== Proteome of Saccharomyces cerevisiae grown overnight in YPD as static, shaken, or 3D-printed PLA matrix cultures ==

Baker's yeast was grown overnight at 30 °C in rich glucose medium (YPD) in three formats: a shaken flask culture, a static tube culture, and a static tube culture with a 3D-printed polylactic acid (PLA) lattice submerged in the medium. Shaking aerates the culture, while static liquid cultures become oxygen-limited and favour fermentation. The embedded plastic matrix was tested as a way to standardise solid-state-like growth, and it increased biomass over plain static culture.

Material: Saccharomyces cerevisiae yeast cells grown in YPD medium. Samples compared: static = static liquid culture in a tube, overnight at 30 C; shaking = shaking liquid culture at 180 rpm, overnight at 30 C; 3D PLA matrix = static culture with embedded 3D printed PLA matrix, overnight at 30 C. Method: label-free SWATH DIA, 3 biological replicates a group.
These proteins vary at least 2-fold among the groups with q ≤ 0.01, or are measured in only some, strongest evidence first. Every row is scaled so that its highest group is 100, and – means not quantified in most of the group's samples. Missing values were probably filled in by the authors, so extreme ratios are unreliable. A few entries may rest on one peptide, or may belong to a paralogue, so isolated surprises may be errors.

- HXK1 – Phosphotransferase [static = 100, shaking = 2, 3D PLA matrix = 60]
- EC1118_1D0_6326g – Hxt7p [static = 100, shaking = 3, 3D PLA matrix = 54]
- SU7_1841 – Eukaryotic translation initiation factor 5A [static = 60, shaking = 3, 3D PLA matrix = 100]
- CENPK1137D_2713 – Uncharacterized protein [static = 100, shaking = 2, 3D PLA matrix = 73]
- PGM2 – phosphoglucomutase (alpha-D-glucose-1,6-bisphosphate-dependent) [static = 85, shaking = <1, 3D PLA matrix = 100]
- CENPK1137D_4457 – Phosphotransferase [static = 100, shaking = 8, 3D PLA matrix = 76]
- CENPK1137D_3863 – Coproporphyrinogen oxidase [static = 59, shaking = 3, 3D PLA matrix = 100]
- K7_PGM2 – Phosphoglucomutase (alpha-D-glucose-1,6-bisphosphate-dependent) [static = 98, shaking = 6, 3D PLA matrix = 100]
- CENPK1137D_559 – S-adenosylmethionine synthase [static = 9, shaking = 100, 3D PLA matrix = 42]
- CENPK1137D_4858 – Mal32p [static = 100, shaking = 8, 3D PLA matrix = 78]
- CENPK1137D_4279 – thioredoxin-dependent peroxiredoxin [static = 68, shaking = 3, 3D PLA matrix = 100]
- SUC2 – Saccharase [static = 100, shaking = 8, 3D PLA matrix = 91]
- CENPK1137D_2919 – Acyl-CoA desaturase [static = 40, shaking = 11, 3D PLA matrix = 100]
- VIN7_2021 – Phosphopyruvate hydratase [static = 100, shaking = 12, 3D PLA matrix = 87]
- CENPK1137D_4516 – Hsp30p [static = 100, shaking = 6, 3D PLA matrix = 54]
- CENPK1137D_557 – Tfs1p [static = 100, shaking = 4, 3D PLA matrix = 84]
- CENPK1137D_4343 – Phosphotransferase [static = 100, shaking = 8, 3D PLA matrix = 82]
- CENPK1137D_1876 – Glycogen debrancher [static = 78, shaking = 9, 3D PLA matrix = 100]
- SUC7 – Saccharase [static = 100, shaking = 9, 3D PLA matrix = 83]
- CENPK1137D_1055 – Pet10p [static = 11, shaking = 100, 3D PLA matrix = 19]
- CENPK1137D_3746 – Rpp1ap [static = 100, shaking = 16, 3D PLA matrix = 10]
- TIR3 – Tir3p [static = 100, shaking = 11, 3D PLA matrix = 72]
- IMA1A – Oligo-1,6-glucosidase IMA1 [static = 59, shaking = 15, 3D PLA matrix = 100]
- CENPK1137D_442 – Erg3p [static = 100, shaking = 6, 3D PLA matrix = 57]
- CENPK1137D_1851 – Alpha-1,4 glucan phosphorylase [static = 100, shaking = 9, 3D PLA matrix = 72]
- CENPK1137D_424 – thioredoxin-dependent peroxiredoxin [static = 17, shaking = 100, 3D PLA matrix = 33]
- CENPK1137D_1214 – ornithine carbamoyltransferase [static = 14, shaking = 100, 3D PLA matrix = 67]
- YJR010W – Sulfate adenylyltransferase [static = 100, shaking = 6, 3D PLA matrix = 69]
- CENPK1137D_1339 – Cyc1p [static = 10, shaking = 100, 3D PLA matrix = 3]
- CENPK1137D_498 – Ahp1p [static = 18, shaking = 100, 3D PLA matrix = 18]
- CENPK1137D_4693 – alcohol dehydrogenase [static = 92, shaking = 13, 3D PLA matrix = 100]
- CENPK1137D_235 – Tsl1p [static = 95, shaking = 15, 3D PLA matrix = 100]
- CENPK1137D_4893 – ADP/ATP translocase [static = 17, shaking = 100, 3D PLA matrix = 20]
- YGR060W – ERG25-like protein [static = 73, shaking = 15, 3D PLA matrix = 100]
- CENPK1137D_232 – Mannosyl-oligosaccharide glucosidase [static = 100, shaking = 10, 3D PLA matrix = 73]
- CENPK1137D_2192 – Ale1p [static = 99, shaking = 16, 3D PLA matrix = 100]
- CENPK1137D_1406 – 60S ribosomal protein L39 [static = 100, shaking = 19, 3D PLA matrix = 68]
- FAA1_1 – Long-chain-fatty-acid--CoA ligase 1 [static = 18, shaking = 100, 3D PLA matrix = 42]
- CENPK1137D_5389 – Rpl14bp [static = 100, shaking = 21, 3D PLA matrix = 74]
- CENPK1137D_808 – Ornithine aminotransferase [static = 100, shaking = 23, 3D PLA matrix = 37]
- EC1118_1E8_2718g – Gag-Pol-p199 [static = 75, shaking = 5, 3D PLA matrix = 100]
- CENPK1137D_1398 – Superoxide dismutase [static = 16, shaking = 100, 3D PLA matrix = 28]
- PET9 – ADP/ATP translocase [static = 16, shaking = 100, 3D PLA matrix = 22]
- CENPK1137D_1370 – Mir1p [static = 24, shaking = 100, 3D PLA matrix = 28]
- CENPK1137D_177 – NADH:ubiquinone reductase (non-electrogenic) [static = 7, shaking = 100, 3D PLA matrix = 12]
- CENPK1137D_1434 – Sulfite reductase [NADPH] subunit beta [static = 100, shaking = 22, 3D PLA matrix = 79]
- CENPK1137D_3475 – Rgi1p [static = 100, shaking = 12, 3D PLA matrix = 70]
- CENPK1137D_2246 – Wtm1p [static = 58, shaking = 23, 3D PLA matrix = 100]
- CENPK1137D_1397 – CTP synthase [static = 100, shaking = 11, 3D PLA matrix = 93]
- CENPK1137D_3608 – Fumarate reductase [static = 100, shaking = 21, 3D PLA matrix = 92]
- CENPK1137D_1107 – Rpl40ap [static = 100, shaking = 16, 3D PLA matrix = 91]
- sod2 – Superoxide dismutase [static = 16, shaking = 100, 3D PLA matrix = 36]
- K7_IZH2 – K7_Izh2p [static = 100, shaking = 9, 3D PLA matrix = 93]
- FAA4_1 – Long-chain fatty acid-CoA ligase [static = 100, shaking = 29, 3D PLA matrix = 94]
- CENPK1137D_1399 – Adenosine kinase [static = 8, shaking = 100, 3D PLA matrix = 22]
- CENPK1137D_44 – C-22 sterol desaturase ERG5 [static = 44, shaking = 25, 3D PLA matrix = 100]
- EC1118_1K5_1332g – Lap4p [static = 100, shaking = 11, 3D PLA matrix = 81]
- CENPK1137D_3752 – L34 [static = 100, shaking = 32, 3D PLA matrix = 81]
- CENPK1137D_2104 – Acetylornithine aminotransferase, mitochondrial [static = 14, shaking = 100, 3D PLA matrix = 39]
- MET10 – Met10 protein [static = 100, shaking = 23, 3D PLA matrix = 77]
- SAM2 – S-adenosylmethionine synthase [static = 28, shaking = 87, 3D PLA matrix = 100]
- CENPK1137D_4397 – Rpl35bp [static = 100, shaking = 28, 3D PLA matrix = 86]
- CENPK1137D_289 – Glutamate decarboxylase [static = 83, shaking = 21, 3D PLA matrix = 100]
- CENPK1137D_312 – Pre8p [static = 24, shaking = 100, 3D PLA matrix = 48]
- CENPK1137D_3622 – Eukaryotic translation initiation factor 5A [static = 23, shaking = 100, 3D PLA matrix = 22]
- CENPK1137D_3141 – Squalene monooxygenase [static = 31, shaking = 70, 3D PLA matrix = 100]
- TY2B-DR3 – Transposon Ty2-DR3 Gag-Pol polyprotein [static = 100, shaking = 12, 3D PLA matrix = 78]
- CENPK1137D_3397 – calcium/calmodulin-dependent protein kinase [static = 100, shaking = 14, 3D PLA matrix = 70]
- TIF6 – Eukaryotic translation initiation factor 6 [static = 25, shaking = 100, 3D PLA matrix = 63]
- CENPK1137D_899 – Lap4p [static = 100, shaking = 13, 3D PLA matrix = 77]
- CENPK1137D_1803 – DNA-directed RNA polymerases I and III subunit RPAC1 [static = 100, shaking = 76, 3D PLA matrix = 11]
- CENPK1137D_4345 – Protein disulfide-isomerase [static = 79, shaking = 20, 3D PLA matrix = 100]
- CENPK1137D_3804 – Glycerol-3-phosphate dehydrogenase [static = 100, shaking = 30, 3D PLA matrix = 94]
- CENPK1137D_3146 – Rnr4p [static = 100, shaking = 34, 3D PLA matrix = 99]
- CENPK1137D_4977 – Efb1p [static = 100, shaking = 27, 3D PLA matrix = 29]
- CENPK1137D_1962 – Citrulline--aspartate ligase [static = 31, shaking = 58, 3D PLA matrix = 100]
- CENPK1137D_1884 – Cytochrome b-c1 complex subunit 2, mitochondrial [static = 29, shaking = 100, 3D PLA matrix = 39]
- KO01_01441 – MEI4p Meiosis-specific protein involved in forming DSBs [static = 65, shaking = 25, 3D PLA matrix = 100]
- CENPK1137D_50 – Fms1p [static = 73, shaking = 12, 3D PLA matrix = 100]
- VIN7_9000 – YML079W-like protein [static = 16, shaking = 59, 3D PLA matrix = 100]
- CENPK1137D_5006 – glycerol-1-phosphatase [static = 100, shaking = 30, 3D PLA matrix = 59]
- CENPK1137D_3646 – 1,4-alpha-glucan-branching enzyme [static = 100, shaking = 21, 3D PLA matrix = 81]
- FRD1_1 – Fumarate reductase [static = 98, shaking = 31, 3D PLA matrix = 100]
- CENPK1137D_1673 – Acetyl-CoA acetyltransferase [static = 36, shaking = 96, 3D PLA matrix = 100]
- PGK1 – Phosphoglycerate kinase [static = 100, shaking = 36, 3D PLA matrix = 77]
- CENPK1137D_1544 – Aspartate protease [static = 78, shaking = 33, 3D PLA matrix = 100]
- CENPK1137D_5177 – Cab2p [static = 100, shaking = 22, 3D PLA matrix = 53]
- CENPK1137D_3609 – low-specificity L-threonine aldolase [static = 44, shaking = 100, 3D PLA matrix = 33]
- CENPK1137D_4550 – Succinate-semialdehyde dehydrogenase [static = 100, shaking = 11, 3D PLA matrix = 91]
- CENPK1137D_1249 – Glyceraldehyde-3-phosphate dehydrogenase [static = 94, shaking = 13, 3D PLA matrix = 100]
- CENPK1137D_4898 – Ribosomal protein L19 [static = 100, shaking = 39, 3D PLA matrix = 84]
- VIN7_0636 – YDL124W-like protein [static = 100, shaking = 29, 3D PLA matrix = 100]
- CENPK1137D_697 – Large ribosomal subunit protein eL38 [static = 94, shaking = 35, 3D PLA matrix = 100]
- CENPK1137D_4464 – Grx1p [static = 100, shaking = 29, 3D PLA matrix = 84]
- CENPK1137D_5399 – sterol 14alpha-demethylase [static = 83, shaking = 39, 3D PLA matrix = 100]
- CENPK1137D_645 – Dcs1p [static = 100, shaking = 29, 3D PLA matrix = 73]
- CENPK1137D_970 – UTP--glucose-1-phosphate uridylyltransferase [static = 100, shaking = 39, 3D PLA matrix = 99]
- CENPK1137D_2349 – Vma4p [static = 70, shaking = 39, 3D PLA matrix = 100]
- CENPK1137D_2971 – Sterol-4-alpha-carboxylate 3-dehydrogenase ERG26, decarboxylating [static = 82, shaking = 33, 3D PLA matrix = 100]
- CENPK1137D_4675 – Vacuolar proton pump subunit B [static = 100, shaking = 41, 3D PLA matrix = 82]
- CENPK1137D_4598 – Yro2p [static = 100, shaking = 15, 3D PLA matrix = 73]
- LIA1 – Deoxyhypusine hydroxylase [static = 100, shaking = 37, 3D PLA matrix = 89]
- VIN7_4121 – YNL134C-like protein [static = 66, shaking = 31, 3D PLA matrix = 100]
- VIN7_0427 – Peptide hydrolase [static = 37, shaking = 83, 3D PLA matrix = 100]
- CENPK1137D_3894 – Tps2p [static = 89, shaking = 31, 3D PLA matrix = 100]
- CENPK1137D_4500 – Citrate synthase [static = 28, shaking = 100, 3D PLA matrix = 21]
- CENPK1137D_1387 – L37A [static = 100, shaking = 36, 3D PLA matrix = 85]
- CENPK1137D_4934 – Glycine cleavage system H protein [static = 35, shaking = 49, 3D PLA matrix = 100]
- CENPK1137D_1304 – Glyceraldehyde-3-phosphate dehydrogenase [static = 21, shaking = 48, 3D PLA matrix = 100]
- CENPK1137D_4259 – Npl3p [static = 53, shaking = 100, 3D PLA matrix = 35]
- K7_RPL16B – L21 [static = 100, shaking = 41, 3D PLA matrix = 92]
- CENPK1137D_3630 – Cytochrome b-c1 complex subunit Rieske, mitochondrial [static = 34, shaking = 100, 3D PLA matrix = 27]
- CENPK1137D_3852 – Pst2p [static = 48, shaking = 32, 3D PLA matrix = 100]
- K7_DBP2 – ATP-dependent RNA helicase DBP2 [static = 62, shaking = 100, 3D PLA matrix = 36]
- VIN7_0487 – 3-isopropylmalate dehydrogenase [static = 100, shaking = 42, 3D PLA matrix = 99]
- CENPK1137D_3854 – Mrh1p [static = 100, shaking = 33, 3D PLA matrix = 99]
- CENPK1137D_343 – Lip1p [static = 89, shaking = 36, 3D PLA matrix = 100]
- CENPK1137D_4905 – ATP synthase subunit alpha [static = 45, shaking = 100, 3D PLA matrix = 53]
- CENPK1137D_3016 – Scm4p [static = 58, shaking = 28, 3D PLA matrix = 100]
- RNR2_1 – Ribonucleotide-diphosphate reductase (RNR), small subunit [static = 95, shaking = 25, 3D PLA matrix = 100]
- CENPK1137D_2940 – L30 [static = 100, shaking = 36, 3D PLA matrix = 66]
- CENPK1137D_1799 – Hsp82p [static = 22, shaking = 100, 3D PLA matrix = 21]
- CENPK1137D_342 – Carboxypeptidase [static = 88, shaking = 39, 3D PLA matrix = 100]
- CENPK1137D_820 – FK506-binding protein [static = 37, shaking = 100, 3D PLA matrix = 38]
- CENPK1137D_3463 – Hmf1p [static = 47, shaking = 34, 3D PLA matrix = 100]
- CENPK1137D_4623 – Ecm33p [static = 38, shaking = 100, 3D PLA matrix = 34]
- CENPK1137D_1769 – Spe3p [static = 36, shaking = 100, 3D PLA matrix = 57]
- EC1118_1G1_5677g – Nitric oxide dioxygenase [static = 41, shaking = 100, 3D PLA matrix = 46]
- CENPK1137D_4473 – Hbn1p [static = 25, shaking = 64, 3D PLA matrix = 100]
- CENPK1137D_363 – alcohol dehydrogenase (NADP(+)) [static = 37, shaking = 78, 3D PLA matrix = 100]
- CENPK1137D_3666 – Nuclear transport factor 2 [static = 20, shaking = 100, 3D PLA matrix = 30]
- CENPK1137D_2317 – Multiprotein-bridging factor 1 [static = 40, shaking = 100, 3D PLA matrix = 36]
- DRE2 – Fe-S cluster assembly protein DRE2 [static = 23, shaking = 100, 3D PLA matrix = 31]
- CENPK1137D_2668 – Sis1p [static = 36, shaking = 100, 3D PLA matrix = 36]
- CENPK1137D_675 – HRR25-interacting protein 1 [static = 55, shaking = 41, 3D PLA matrix = 100]
- CENPK1137D_3503 – 5-methyltetrahydropteroyltriglutamate--homocysteine S-methyltransferase [static = 96, shaking = 43, 3D PLA matrix = 100]
- VIN7_4101 – Ygp1p [static = 100, shaking = 22, 3D PLA matrix = 58]
- K7_RPL16A – L21 [static = 100, shaking = 32, 3D PLA matrix = 74]
- CENPK1137D_1155 – Phosphoglycerate mutase [static = 100, shaking = 44, 3D PLA matrix = 85]
- CENPK1137D_550 – Diphthine methyl ester synthase [static = 31, shaking = 100, 3D PLA matrix = 25]
- K7_RPS30B – 40S ribosomal protein S30 [static = 100, shaking = 40, 3D PLA matrix = 74]
- K7_BDH1 – K7_Bdh1p [static = 100, shaking = 33, 3D PLA matrix = 83]
- CENPK1137D_5439 – Sbp1p [static = 100, shaking = 43, 3D PLA matrix = 41]
- CENPK1137D_1737 – Glutamine synthetase [static = 100, shaking = 46, 3D PLA matrix = 94]
- CENPK1137D_5249 – Gre3p [static = 74, shaking = 38, 3D PLA matrix = 100]
- CENPK1137D_1503 – Pyrimidine-specific carbamoyl phosphate synthase-aspartate carbamoyl transferase [static = 50, shaking = 100, 3D PLA matrix = 61]
- CENPK1137D_541 – Acetyl-coenzyme A synthetase [static = 49, shaking = 100, 3D PLA matrix = 97]
- CENPK1137D_5334 – 6-phosphogluconate dehydrogenase, decarboxylating [static = 85, shaking = 47, 3D PLA matrix = 100]
- CENPK1137D_1806 – CDP-diacylglycerol--inositol 3-phosphatidyltransferase [static = 100, shaking = 41, 3D PLA matrix = 85]
- VIN7_1356 – Protein ARG5,6, mitochondrial [static = 35, shaking = 83, 3D PLA matrix = 100]
- CENPK1137D_4943 – Rbg1p [static = 54, shaking = 100, 3D PLA matrix = 34]
- CENPK1137D_3212 – Protein SDA1 [static = 100, shaking = 97, 3D PLA matrix = 36]
- CENPK1137D_923 – V-type proton ATPase subunit C [static = 100, shaking = 50, 3D PLA matrix = 87]
- VIN7_0432 – Ctp1p [static = 46, shaking = 100, 3D PLA matrix = 31]
- CENPK1137D_1174 – Dihydroorotate dehydrogenase (fumarate) [static = 37, shaking = 91, 3D PLA matrix = 100]
- CENPK1137D_676 – Homocysteine/cysteine synthase [static = 92, shaking = 41, 3D PLA matrix = 100]
- CENPK1137D_1009 – Adenylyl-sulfate kinase [static = 100, shaking = 46, 3D PLA matrix = 94]
- IMD – Inosine-5'-monophosphate dehydrogenase [static = 43, shaking = 100, 3D PLA matrix = 50]
- CENPK1137D_25 – Lactoylglutathione lyase [static = 70, shaking = 41, 3D PLA matrix = 100]
- TFP1 – H(+)-transporting two-sector ATPase [static = 91, shaking = 49, 3D PLA matrix = 100]
- CENPK1137D_3811 – Histone-glutamine methyltransferase [static = 51, shaking = 100, 3D PLA matrix = 48]
- YER094C – PUP3-like protein [static = 42, shaking = 100, 3D PLA matrix = 87]
- CENPK1137D_2809 – SEC14 homolog 3 [static = 45, shaking = 100, 3D PLA matrix = 73]
- VIN7_2388 – Phosphoglycerate dehydrogenase [static = 100, shaking = 32, 3D PLA matrix = 90]
- CENPK1137D_3478 – Ribonucleoside-diphosphate reductase [static = 49, shaking = 100, 3D PLA matrix = 32]
- CENPK1137D_4673 – Trehalose-6-phosphate synthase [static = 93, shaking = 38, 3D PLA matrix = 100]
- TIF34 – Eukaryotic translation initiation factor 3 subunit I [static = 35, shaking = 100, 3D PLA matrix = 52]
- CENPK1137D_1738 – V-type proton ATPase subunit H [static = 100, shaking = 46, 3D PLA matrix = 89]
- CENPK1137D_314 – Ceramide very long chain fatty acid hydroxylase [static = 50, shaking = 38, 3D PLA matrix = 100]
- CENPK1137D_3775 – 1-acyl-sn-glycerol-3-phosphate acyltransferase [static = 100, shaking = 44, 3D PLA matrix = 95]
- EC1118_1L7_1442g – 40S ribosomal protein S30 [static = 100, shaking = 42, 3D PLA matrix = 85]
- K7_RPL20B – 60S ribosomal protein L20 [static = 100, shaking = 49, 3D PLA matrix = 94]
- CENPK1137D_3092 – asparagine synthase (glutamine-hydrolyzing) [static = 71, shaking = 100, 3D PLA matrix = 32]
- CENPK1137D_5345 – Alpha-NAC [static = 48, shaking = 100, 3D PLA matrix = 49]
- CENPK1137D_2113 – D-ribose-5-phosphate ketol-isomerase [static = 36, shaking = 100, 3D PLA matrix = 53]
- CENPK1137D_3943 – tRNA (guanine(26)-N(2))-dimethyltransferase [static = 40, shaking = 100, 3D PLA matrix = 30]
- CENPK1137D_558 – YLR179Cp-like protein [static = 45, shaking = 54, 3D PLA matrix = 100]
- GPD2 – Glycerol-3-phosphate dehydrogenase [NAD(+)] [static = 100, shaking = 41, 3D PLA matrix = 49]
- CENPK1137D_3003 – L33 [static = 100, shaking = 47, 3D PLA matrix = 94]
- CENPK1137D_3841 – Aminomethyltransferase [static = 36, shaking = 100, 3D PLA matrix = 68]
- CENPK1137D_1621 – ATP synthase subunit 4 [static = 45, shaking = 100, 3D PLA matrix = 65]
- CENPK1137D_4436 – Actin-binding protein [static = 82, shaking = 48, 3D PLA matrix = 100]
- CENPK1137D_4748 – Glucose-6-phosphate isomerase [static = 70, shaking = 49, 3D PLA matrix = 100]
- VIN7_3869 – rRNA biogenesis protein RRP5 [static = 62, shaking = 100, 3D PLA matrix = 48]
- CENPK1137D_379 – 60S ribosomal protein L6 [static = 100, shaking = 46, 3D PLA matrix = 90]
- CENPK1137D_1079 – uroporphyrinogen-III C-methyltransferase [static = 100, shaking = 36, 3D PLA matrix = 84]
- CENPK1137D_1609 – Glutathione reductase [static = 36, shaking = 100, 3D PLA matrix = 78]
- CENPK1137D_919 – Malate dehydrogenase [static = 53, shaking = 100, 3D PLA matrix = 42]
- CENPK1137D_1583 – Isopentenyl-diphosphate Delta-isomerase [static = 39, shaking = 96, 3D PLA matrix = 100]
- ADH1 – Alcohol dehydrogenase [static = 41, shaking = 42, 3D PLA matrix = 100]
- K7_COX15 – K7_Cox15p [static = 37, shaking = 90, 3D PLA matrix = 100]
- CENPK1137D_378 – FK506-binding protein [static = 47, shaking = 100, 3D PLA matrix = 45]
- CENPK1137D_819 – 60S ribosomal protein L6 [static = 100, shaking = 38, 3D PLA matrix = 82]
- CENPK1137D_1993 – Gre2p [static = 67, shaking = 100, 3D PLA matrix = 35]
- CENPK1137D_4280 – Guanylate kinase [static = 48, shaking = 100, 3D PLA matrix = 54]
- HXT4 – Hexose transporter HXT4 [static = 100, shaking = 41, 3D PLA matrix = 89]
- CENPK1137D_2619 – Nucleolar protein 2 [static = 66, shaking = 100, 3D PLA matrix = 45]
- VIN7_1269 – Orotidine 5'-phosphate decarboxylase [static = 50, shaking = 100, 3D PLA matrix = 97]
- CENPK1137D_3869 – Triosephosphate isomerase [static = 58, shaking = 50, 3D PLA matrix = 100]
- EC1118_1O4_2971g – Tma46p [static = 70, shaking = 100, 3D PLA matrix = 40]
- VIN7_0941 – 5-aminolevulinate synthase [static = 100, shaking = 47, 3D PLA matrix = 71]
- CENPK1137D_3249 – glucan 1,3-beta-glucosidase [static = 49, shaking = 83, 3D PLA matrix = 100]
- CENPK1137D_1093 – Ribosome production factor 2 homolog [static = 63, shaking = 100, 3D PLA matrix = 49]
- CENPK1137D_1462 – Cps1p [static = 51, shaking = 38, 3D PLA matrix = 100]
- CENPK1137D_1664 – Nascent polypeptide-associated complex subunit beta [static = 65, shaking = 100, 3D PLA matrix = 47]
- CENPK1137D_2801 – Cysteine proteinase 1, mitochondrial [static = 40, shaking = 53, 3D PLA matrix = 100]
- CENPK1137D_2158 – Succinate--CoA ligase [static = 48, shaking = 100, 3D PLA matrix = 68]
- CENPK1137D_4577 – Rpl32p [static = 100, shaking = 49, 3D PLA matrix = 90]
- CENPK1137D_2840 – Ribosomal protein [static = 100, shaking = 46, 3D PLA matrix = 69]
- CENPK1137D_757 – S36 [static = 100, shaking = 45, 3D PLA matrix = 78]
- CENPK1137D_1012 – Osh6p [static = 81, shaking = 40, 3D PLA matrix = 100]
- CENPK1137D_790 – Dihydroorotase [static = 43, shaking = 88, 3D PLA matrix = 100]
- CENPK1137D_2146 – Phosphoribosylaminoimidazole carboxylase [static = 43, shaking = 100, 3D PLA matrix = 62]
- CENPK1137D_4121 – ATP synthase subunit 5, mitochondrial [static = 48, shaking = 100, 3D PLA matrix = 53]
- CENPK1137D_2389 – Ald4p [static = 100, shaking = 48, 3D PLA matrix = 88]
- CENPK1137D_990 – ATP synthase subunit d, mitochondrial [static = 45, shaking = 100, 3D PLA matrix = 58]
- CENPK1137D_2443 – Brx1p [static = 58, shaking = 100, 3D PLA matrix = 45]
- CENPK1137D_1151 – Aminopeptidase [static = 94, shaking = 46, 3D PLA matrix = 100]
- CENPK1137D_3491 – Phosphoglycerate dehydrogenase [static = 96, shaking = 48, 3D PLA matrix = 100]
- CENPK1137D_3668 – Proteasome subunit beta [static = 49, shaking = 100, 3D PLA matrix = 66]
- CENPK1137D_1927 – L6 [static = 100, shaking = 47, 3D PLA matrix = 89]
- CENPK1137D_854 – Ribosome biogenesis protein RLP24 [static = 93, shaking = 100, 3D PLA matrix = 47]
- SUP35 – Eukaryotic peptide chain release factor GTP-binding subunit [static = 53, shaking = 100, 3D PLA matrix = 47]
- CENPK1137D_740 – Actin-related protein 2/3 complex subunit 3 [static = 100, shaking = 50, 3D PLA matrix = 53]
- VIN7_0671 – YDL086W-like protein [static = 47, shaking = 100, 3D PLA matrix = 90]
- CENPK1137D_2616 – Ydj1p [static = 47, shaking = 100, 3D PLA matrix = 59]
- K7_OYE2 – NADPH dehydrogenase [static = 97, shaking = 48, 3D PLA matrix = 100]
- APE3 – Peptide hydrolase [static = 69, shaking = 50, 3D PLA matrix = 100]
- CENPK1137D_925 – Multifunctional tryptophan biosynthesis protein [static = 50, shaking = 100, 3D PLA matrix = 73]

Oxygen-dependent proteins behave as aeration would predict: cytochrome c (Cyc1p) and the cytochrome b-c1 complex subunit 2 are highest in shaken cells, while coproporphyrinogen oxidase and acyl-CoA desaturase, classic hypoxia-induced enzymes, are highest in the matrix cultures and low in shaken ones. Several glucose-repressed or stress-responsive proteins, including the hexose transporter Hxt7p, invertase, hexokinase, Mal32p and Hsp30p, are far lower in shaken cells than in either static format. Proteins were matched against sequences from several S. cerevisiae strains, so one protein can appear under more than one entry, as phosphoglucomutase and the phosphotransferases do here.